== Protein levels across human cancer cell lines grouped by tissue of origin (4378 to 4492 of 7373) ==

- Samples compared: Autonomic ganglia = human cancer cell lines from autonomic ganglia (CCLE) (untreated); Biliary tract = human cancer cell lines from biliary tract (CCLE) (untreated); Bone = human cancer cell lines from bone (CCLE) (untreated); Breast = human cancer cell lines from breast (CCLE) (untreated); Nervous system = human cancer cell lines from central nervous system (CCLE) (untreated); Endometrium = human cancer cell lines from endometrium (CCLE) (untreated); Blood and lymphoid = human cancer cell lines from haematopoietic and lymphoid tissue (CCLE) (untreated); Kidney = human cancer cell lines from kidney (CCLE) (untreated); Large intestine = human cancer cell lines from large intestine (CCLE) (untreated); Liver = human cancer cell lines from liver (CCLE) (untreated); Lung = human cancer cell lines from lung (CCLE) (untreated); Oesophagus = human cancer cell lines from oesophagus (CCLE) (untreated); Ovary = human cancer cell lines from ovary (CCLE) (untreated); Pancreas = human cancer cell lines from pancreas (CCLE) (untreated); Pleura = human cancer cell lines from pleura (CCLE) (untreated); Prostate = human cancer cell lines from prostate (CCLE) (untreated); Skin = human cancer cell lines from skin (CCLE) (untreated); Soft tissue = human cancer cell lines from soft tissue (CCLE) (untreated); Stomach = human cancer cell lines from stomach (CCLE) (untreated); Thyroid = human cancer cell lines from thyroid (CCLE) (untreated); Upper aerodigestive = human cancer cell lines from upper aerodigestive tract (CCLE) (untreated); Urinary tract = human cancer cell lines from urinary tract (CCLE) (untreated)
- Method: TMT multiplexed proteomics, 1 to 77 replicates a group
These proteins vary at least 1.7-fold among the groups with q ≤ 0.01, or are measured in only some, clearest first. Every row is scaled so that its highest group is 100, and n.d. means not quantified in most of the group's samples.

Gene name	Description	Autonomic ganglia	Biliary tract	Bone	Breast	Nervous system	Endometrium	Blood and lymphoid	Kidney	Large intestine	Liver	Lung	Oesophagus	Ovary	Pancreas	Pleura	Prostate	Skin	Soft tissue	Stomach	Thyroid	Upper aerodigestive	Urinary tract
THEMIS2	Protein THEMIS2	n.d.	23	25	n.d.	31	35	100	26	n.d.	25	n.d.	n.d.	n.d.	21	32	30	43	42	n.d.	70	n.d.	26
NDFIP1	NEDD4 family-interacting protein 1	n.d.	57	27	42	57	38	23	47	47	35	40	27	39	69	100	46	39	38	55	n.d.	40	31
ARAP1	Arf-GAP with Rho-GAP domain, ANK repeat and PH domain-containing protein 1	52	99	47	49	44	41	69	73	53	62	55	37	54	53	100	39	61	39	54	75	47	53
RFK	Riboflavin kinase	n.d.	42	42	54	61	96	91	72	84	62	77	60	68	41	69	86	68	67	71	100	40	48
ZNF618	Zinc finger protein 618	50	100	58	42	45	65	24	56	29	38	35	58	53	45	47	36	41	84	38	52	58	33
CIZ1	Cip1-interacting zinc finger protein	76	32	85	71	56	78	97	47	65	65	58	85	59	54	43	100	61	64	64	57	73	77
B4GALT5	Beta-1,4-galactosyltransferase 5	n.d.	n.d.	n.d.	41	n.d.	n.d.	33	n.d.	45	n.d.	39	41	45	100	n.d.	41	39	n.d.	n.d.	39	65	68
CPT1A	Carnitine O-palmitoyltransferase 1, liver isoform	48	64	45	77	100	52	51	49	75	69	76	59	88	88	67	64	44	35	93	23	79	64
PAK4	Serine/threonine-protein kinase PAK 4	49	90	68	100	71	79	49	91	69	78	67	67	91	84	68	94	74	62	83	75	63	62
CLPB	Mitochondrial disaggregase	65	97	70	63	73	90	51	40	59	69	73	83	77	65	74	100	66	69	60	61	73	65
PTGES2	Prostaglandin E synthase 2	51	73	74	67	62	98	44	59	84	79	79	76	66	90	72	68	60	71	60	71	100	55
AMDHD2	N-acetylglucosamine-6-phosphate deacetylase	69	41	52	50	45	33	70	85	55	47	43	36	40	44	100	42	71	55	36	40	52	62
ANAPC16	Anaphase-promoting complex subunit 16	91	n.d.	73	50	45	59	100	51	65	64	58	79	59	63	39	64	61	61	69	40	70	66
EBF3	Transcription factor COE3	27	16	100	n.d.	29	n.d.	33	n.d.	n.d.	n.d.	n.d.	n.d.	n.d.	n.d.	n.d.	n.d.	n.d.	10	n.d.	17	n.d.	n.d.
ITCH	E3 ubiquitin-protein ligase Itchy homolog	23	19	22	29	30	26	25	35	26	27	28	31	28	33	31	32	30	28	32	100	37	27
MRPL4	Large ribosomal subunit protein uL4m	86	70	61	62	59	72	45	54	73	71	67	71	69	66	82	100	62	69	65	72	80	60
SDHAF4	Succinate dehydrogenase assembly factor 4, mitochondrial	100	16	35	28	20	26	34	19	24	18	33	24	23	34	24	50	17	18	20	23	24	24
ZNF646	Zinc finger protein 646	100	47	89	59	46	57	89	46	54	57	55	78	58	55	35	67	54	61	59	45	n.d.	59
FER	Tyrosine-protein kinase Fer	32	100	22	31	41	32	52	54	28	39	37	31	37	30	49	26	50	41	42	86	29	31
TRA2A	Transformer-2 protein homolog alpha	67	52	100	54	60	77	54	53	64	66	70	80	60	62	53	86	53	78	62	38	79	69
FLOT2	Flotillin-2	32	100	44	63	82	74	48	93	60	79	61	63	53	78	71	64	53	65	51	82	68	70
KHSRP	Far upstream element-binding protein 2	58	66	93	60	54	77	100	44	63	64	64	69	61	63	46	78	66	61	55	44	59	72
FAM117B	Protein FAM117B	84	30	75	52	41	69	100	46	81	54	60	47	52	46	41	73	59	51	60	32	34	58
MX1	Interferon-induced GTP-binding protein Mx1	18	16	20	41	18	17	19	22	21	21	17	20	18	26	47	20	21	19	17	36	100	35
COL9A2	Collagen alpha-2(IX) chain	n.d.	16	n.d.	n.d.	n.d.	54	82	n.d.	n.d.	n.d.	n.d.	n.d.	n.d.	22	n.d.	n.d.	n.d.	100	n.d.	17	n.d.	n.d.
CFDP1	Craniofacial development protein 1	98	66	80	78	48	70	100	60	80	54	61	58	50	77	83	61	45	53	65	39	40	63
CARMIL2	Capping protein, Arp2/3 and myosin-I linker protein 2	n.d.	n.d.	23	n.d.	22	21	85	n.d.	21	20	27	22	25	20	100	51	n.d.	28	16	11	n.d.	n.d.
WWC2	Protein WWC2	98	n.d.	100	38	38	53	27	92	35	44	43	30	54	39	80	32	37	52	42	64	38	40
DNAJC17	DnaJ homolog subfamily C member 17	61	41	69	62	55	63	100	58	71	58	69	60	52	65	44	53	54	65	63	54	63	57
JUNB	Transcription factor JunB	84	68	41	49	43	43	45	51	51	36	52	67	47	67	62	44	38	25	86	44	100	78
CEBPD	CCAAT/enhancer-binding protein delta	41	41	n.d.	31	30	52	27	52	20	23	44	46	45	38	60	32	25	47	28	61	100	48
NRSN2	Neurensin-2	n.d.	13	n.d.	55	n.d.	n.d.	n.d.	46	19	n.d.	n.d.	n.d.	n.d.	53	n.d.	n.d.	n.d.	n.d.	n.d.	100	n.d.	32
DCLK2	Serine/threonine-protein kinase DCLK2	100	n.d.	33	37	n.d.	n.d.	n.d.	34	18	n.d.	31	n.d.	32	n.d.	29	25	n.d.	14	15	n.d.	14	n.d.
ARHGAP26	Rho GTPase-activating protein 26	n.d.	100	29	50	47	35	31	68	72	48	49	40	46	88	36	35	39	29	65	75	53	96
OSBPL11	Oxysterol-binding protein-related protein 11	66	70	68	70	80	65	61	68	57	62	69	84	83	62	59	39	71	61	67	100	67	68
TTLL12	Tubulin--tyrosine ligase-like protein 12	50	94	55	66	38	68	100	60	92	81	62	65	57	58	57	54	65	79	66	51	48	41
DCP2	m7GpppN-mRNA hydrolase	68	85	73	74	58	84	100	56	66	91	71	73	78	62	56	48	62	58	60	36	52	68
NMT2	Glycylpeptide N-tetradecanoyltransferase 2	35	51	20	33	46	28	40	72	39	44	38	31	40	40	75	39	44	37	39	100	28	31
RBCK1	RanBP-type and C3HC4-type zinc finger-containing protein 1	96	78	62	68	69	36	100	93	77	55	59	56	63	70	89	59	78	61	89	90	59	86
NDUFV3	NADH dehydrogenase [ubiquinone] flavoprotein 3, mitochondrial	72	45	57	60	49	53	83	40	64	53	58	58	51	67	55	100	76	42	58	43	55	59
ERGIC2	Endoplasmic reticulum-Golgi intermediate compartment protein 2	51	98	61	69	82	55	40	77	52	73	75	67	76	79	76	73	63	69	75	100	90	65
FAM118A	Protein FAM118A	48	n.d.	100	41	59	45	100	46	62	40	51	51	55	47	60	57	88	64	50	24	30	71
MANEAL	Glycoprotein endo-alpha-1,2-mannosidase-like protein	n.d.	n.d.	32	58	47	43	27	16	n.d.	n.d.	52	43	25	40	100	57	53	72	46	20	32	n.d.
PDE12	2',5'-phosphodiesterase 12	66	74	53	77	74	87	100	53	94	72	74	62	78	70	94	97	100	87	93	71	54	79
DCAF16	DDB1- and CUL4-associated factor 16	46	32	89	63	47	64	100	40	75	61	77	58	65	57	83	56	63	65	60	74	53	94
FMNL3	Formin-like protein 3	46	36	51	44	100	41	40	73	46	47	46	36	58	40	70	33	62	61	49	93	37	66
CDKN2A	Cyclin-dependent kinase inhibitor 2A	53	61	99	43	31	100	48	20	36	35	47	36	85	24	36	66	36	55	36	48	26	44
ZBTB2	Zinc finger and BTB domain-containing protein 2	56	57	100	76	51	89	82	49	64	76	68	84	73	73	39	98	61	71	74	49	88	76
CLSPN	Claspin	65	44	100	66	49	68	91	36	46	64	66	65	60	55	27	63	60	67	49	19	54	75
ARMCX3	Armadillo repeat-containing X-linked protein 3	65	70	70	69	78	64	48	69	57	70	63	29	63	69	100	78	76	70	57	89	51	62
IKBKB	Inhibitor of nuclear factor kappa-B kinase subunit beta	44	60	64	65	76	45	88	78	61	55	60	47	49	50	86	47	79	59	61	100	49	65
NUP54	Nucleoporin p54	85	70	100	53	53	89	51	54	56	66	62	78	64	62	54	73	58	61	52	51	74	66
C6orf89	Bombesin receptor-activated protein C6orf89	89	92	100	91	81	49	53	55	44	58	65	81	90	67	79	75	60	65	82	98	90	89
MOV10	Helicase MOV-10	41	82	86	58	75	68	42	73	56	81	59	63	74	57	74	40	54	100	52	91	74	67
PACC1	Proton-activated chloride channel	40	100	37	34	40	75	34	31	34	57	44	45	40	33	n.d.	37	46	40	40	55	34	44
FNDC3A	Fibronectin type-III domain-containing protein 3A	100	75	58	47	66	79	38	52	61	61	57	59	58	54	67	59	71	64	56	75	76	61
SLC35A3	UDP-N-acetylglucosamine transporter	n.d.	n.d.	46	59	57	38	33	46	77	59	48	39	76	n.d.	34	62	31	36	100	80	65	n.d.
SLC39A11	Zinc transporter ZIP11	39	89	46	92	67	58	39	62	63	50	47	58	46	84	71	41	35	40	43	100	59	56
WDR74	WD repeat-containing protein 74	75	51	99	54	52	73	99	47	65	74	69	100	69	63	50	72	66	53	76	54	83	58
MTSS1	Protein MTSS 1	14	18	12	14	13	13	15	18	16	26	14	13	13	15	100	10	16	15	16	83	19	10
SRSF10	Serine/arginine-rich splicing factor 10	76	62	75	72	54	76	100	52	67	66	72	91	70	68	41	82	67	67	65	42	82	76
IDH1	Isocitrate dehydrogenase [NADP] cytoplasmic	40	42	40	29	25	30	33	31	55	70	33	31	26	34	32	100	35	34	44	22	20	31
PLXND1	Plexin-D1	87	57	83	46	100	61	51	58	37	58	52	43	59	47	52	21	52	49	31	49	36	60
GLUL	Glutamine synthetase	58	16	24	43	29	23	47	18	52	82	34	47	36	32	32	100	21	24	20	31	23	25
GIGYF2	GRB10-interacting GYF protein 2	82	43	79	67	63	68	100	67	73	61	64	70	63	64	58	87	74	91	71	48	56	63
DIS3	Exosome complex exonuclease RRP44	67	87	51	58	57	65	89	84	100	70	69	60	82	71	95	46	80	92	94	83	70	67
TMOD2	Tropomodulin-2	100	19	32	27	61	31	58	23	33	34	30	16	27	21	28	38	40	16	25	40	25	40
LASP1	LIM and SH3 domain protein 1	38	38	36	46	38	31	63	100	55	45	43	30	37	51	60	27	37	33	51	45	36	52
PNPT1	Polyribonucleotide nucleotidyltransferase 1, mitochondrial	72	100	63	44	44	63	42	41	61	62	64	69	55	66	71	55	54	63	49	46	65	55
DDX60L	Probable ATP-dependent RNA helicase DDX60-like	n.d.	21	20	24	27	17	20	26	19	18	22	26	22	61	100	20	22	14	25	28	42	24
PCGF6	Polycomb group RING finger protein 6	57	54	95	52	49	77	44	38	41	60	57	65	50	63	38	50	42	61	38	36	100	53
CLYBL	Citramalyl-CoA lyase, mitochondrial	17	38	51	30	20	47	51	60	87	30	42	26	50	38	35	100	38	48	30	14	20	20
TLR9	Toll-like receptor 9	57	76	37	50	67	49	74	76	47	51	56	42	57	55	74	52	73	56	50	100	41	62
BICRA	BRD4-interacting chromatin-remodeling complex-associated protein	80	74	100	62	43	52	67	39	50	56	48	65	57	45	29	47	48	58	61	38	65	64
TMA16	Translation machinery-associated protein 16	100	37	49	43	33	41	62	42	51	36	52	45	53	50	32	57	42	41	49	42	39	46
GNPDA2	Glucosamine-6-phosphate deaminase 2	n.d.	n.d.	49	38	46	39	44	83	44	31	54	33	33	44	97	59	64	75	26	100	26	51
GNPNAT1	Glucosamine 6-phosphate N-acetyltransferase	74	71	30	68	33	48	47	42	69	48	57	45	60	46	100	82	42	68	84	85	35	41
PET117	Protein PET117 homolog, mitochondrial	95	n.d.	66	n.d.	92	86	41	45	56	71	76	60	51	54	73	100	62	64	47	61	n.d.	82
NAP1L1	Nucleosome assembly protein 1-like 1	61	48	70	50	45	56	83	100	43	53	65	40	54	45	77	58	63	86	43	43	41	80
LPIN3	Phosphatidate phosphatase LPIN3	n.d.	53	37	64	31	54	30	100	55	39	47	48	59	54	95	57	53	38	59	62	38	49
TIMM17A	Mitochondrial import inner membrane translocase subunit Tim17-A	100	n.d.	53	46	51	80	36	52	47	67	58	75	54	47	90	48	73	65	50	23	62	53
POLE4	DNA polymerase epsilon subunit 4	58	29	60	53	32	55	100	41	57	51	58	74	40	43	39	50	48	55	40	32	49	41
PBDC1	Protein PBDC1	38	15	67	55	50	65	100	52	64	43	54	40	46	52	64	86	78	48	56	44	44	57
SMIM13	Small integral membrane protein 13	n.d.	70	95	64	60	95	n.d.	45	57	n.d.	73	82	87	67	42	n.d.	92	52	65	n.d.	100	n.d.
QSOX1	Sulfhydryl oxidase 1	n.d.	69	32	57	60	54	32	44	49	31	38	25	50	69	47	66	35	32	69	100	45	43
EMC9	ER membrane protein complex subunit 9	70	n.d.	57	65	84	45	35	42	30	42	48	54	37	39	33	100	57	46	43	67	53	50
CEP43	Centrosomal protein 43	46	50	97	71	61	94	100	73	73	75	60	80	54	57	38	53	62	67	77	30	46	69
AGPS	Alkyldihydroxyacetonephosphate synthase, peroxisomal	42	100	37	28	42	44	32	44	41	49	46	51	37	45	49	27	49	46	43	44	49	31
NAB2	NGFI-A-binding protein 2	38	27	100	28	33	32	24	32	30	28	25	29	33	24	37	25	43	51	27	29	28	36
NENF	Neudesin	94	100	97	63	65	67	53	54	46	49	49	53	38	42	23	88	62	55	39	37	55	50
PURB	Transcriptional regulator protein Pur-beta	78	49	53	56	95	55	38	52	57	45	60	66	41	52	52	100	65	44	73	44	53	45
DYNC1H1	Cytoplasmic dynein 1 heavy chain 1	29	54	37	53	54	29	42	59	44	46	46	32	45	39	84	35	51	57	49	100	37	40
GMPPB	Mannose-1-phosphate guanylyltransferase catalytic subunit beta	49	30	51	76	74	58	58	70	63	57	61	35	67	54	71	100	73	58	65	88	44	68
RGPD5	RANBP2-like and GRIP domain-containing protein 5/6	35	70	69	55	83	93	35	55	67	69	67	92	57	61	100	73	59	62	57	57	54	72
LIPA	Lysosomal acid lipase/cholesteryl ester hydrolase	34	54	37	23	32	29	18	20	19	29	22	25	23	39	100	21	33	29	28	25	38	20
RAB3A	Ras-related protein Rab-3A	52	33	53	63	34	61	28	22	23	25	33	26	45	36	34	100	56	28	40	32	37	26
PCYT2	Ethanolamine-phosphate cytidylyltransferase	77	41	54	68	49	50	100	62	86	75	50	52	38	62	73	65	69	50	56	57	47	44
LCLAT1	Lysocardiolipin acyltransferase 1	45	100	58	49	60	56	37	51	56	54	57	56	52	62	58	52	49	45	55	53	55	54
ALKBH5	RNA demethylase ALKBH5	47	67	64	64	69	66	100	73	60	66	64	84	63	62	56	89	61	60	75	36	63	61
AP1M1	AP-1 complex subunit mu-1	52	97	45	65	89	48	62	86	55	70	66	42	61	63	100	42	77	77	49	87	56	55
RPS16	Small ribosomal subunit protein uS9	38	67	33	61	58	33	58	69	58	56	56	49	57	58	88	44	62	68	65	100	66	47
IFNGR1	Interferon gamma receptor 1	59	73	59	56	62	41	37	49	64	54	50	47	48	77	51	43	41	29	77	32	100	51
TRAP1	Heat shock protein 75 kDa, mitochondrial	44	100	45	45	31	61	39	47	59	55	50	57	50	48	64	41	43	54	48	48	50	33
AGPAT1	1-acyl-sn-glycerol-3-phosphate acyltransferase alpha	88	70	78	83	93	63	51	58	54	72	72	45	70	100	50	71	89	74	73	59	50	71
MDC1	Mediator of DNA damage checkpoint protein 1	100	50	85	79	50	88	98	42	68	76	79	92	74	73	37	98	64	58	55	49	86	75
LPP	Lipoma-preferred partner	71	57	32	50	53	66	33	100	52	68	43	44	60	53	57	83	59	57	49	45	32	53
AARS1	Alanine--tRNA ligase, cytoplasmic	40	49	55	53	37	47	84	60	52	50	54	35	51	39	100	54	57	36	52	57	34	55
MPC2	Mitochondrial pyruvate carrier 2	40	80	41	64	53	41	57	39	56	100	45	41	39	41	76	25	45	46	51	46	50	30
PPP1R16A	Protein phosphatase 1 regulatory subunit 16A	83	60	94	67	52	63	39	66	57	60	60	64	100	72	54	59	53	56	94	59	56	56
ENTPD5	Nucleoside diphosphate phosphatase ENTPD5	33	n.d.	55	48	41	56	25	26	38	100	43	53	31	44	30	80	32	46	39	33	61	29
TP53I11	Tumor protein p53-inducible protein 11	69	34	100	78	28	55	31	29	67	28	37	37	53	69	51	98	25	38	77	18	57	24
MAGI3	Membrane-associated guanylate kinase, WW and PDZ domain-containing protein 3	100	97	79	68	62	83	45	59	65	58	55	81	58	49	33	83	39	49	54	44	59	50
RPS13	Small ribosomal subunit protein uS15	46	62	42	62	63	39	66	75	67	64	61	51	66	64	83	51	70	74	74	100	71	53
RBMXL1	RNA binding motif protein, X-linked-like-1	100	46	81	48	46	61	54	38	41	45	51	55	52	54	32	46	46	59	47	37	57	60
RPL14	Large ribosomal subunit protein eL14	35	41	49	52	53	32	77	72	58	54	58	43	55	50	80	46	63	62	60	100	68	47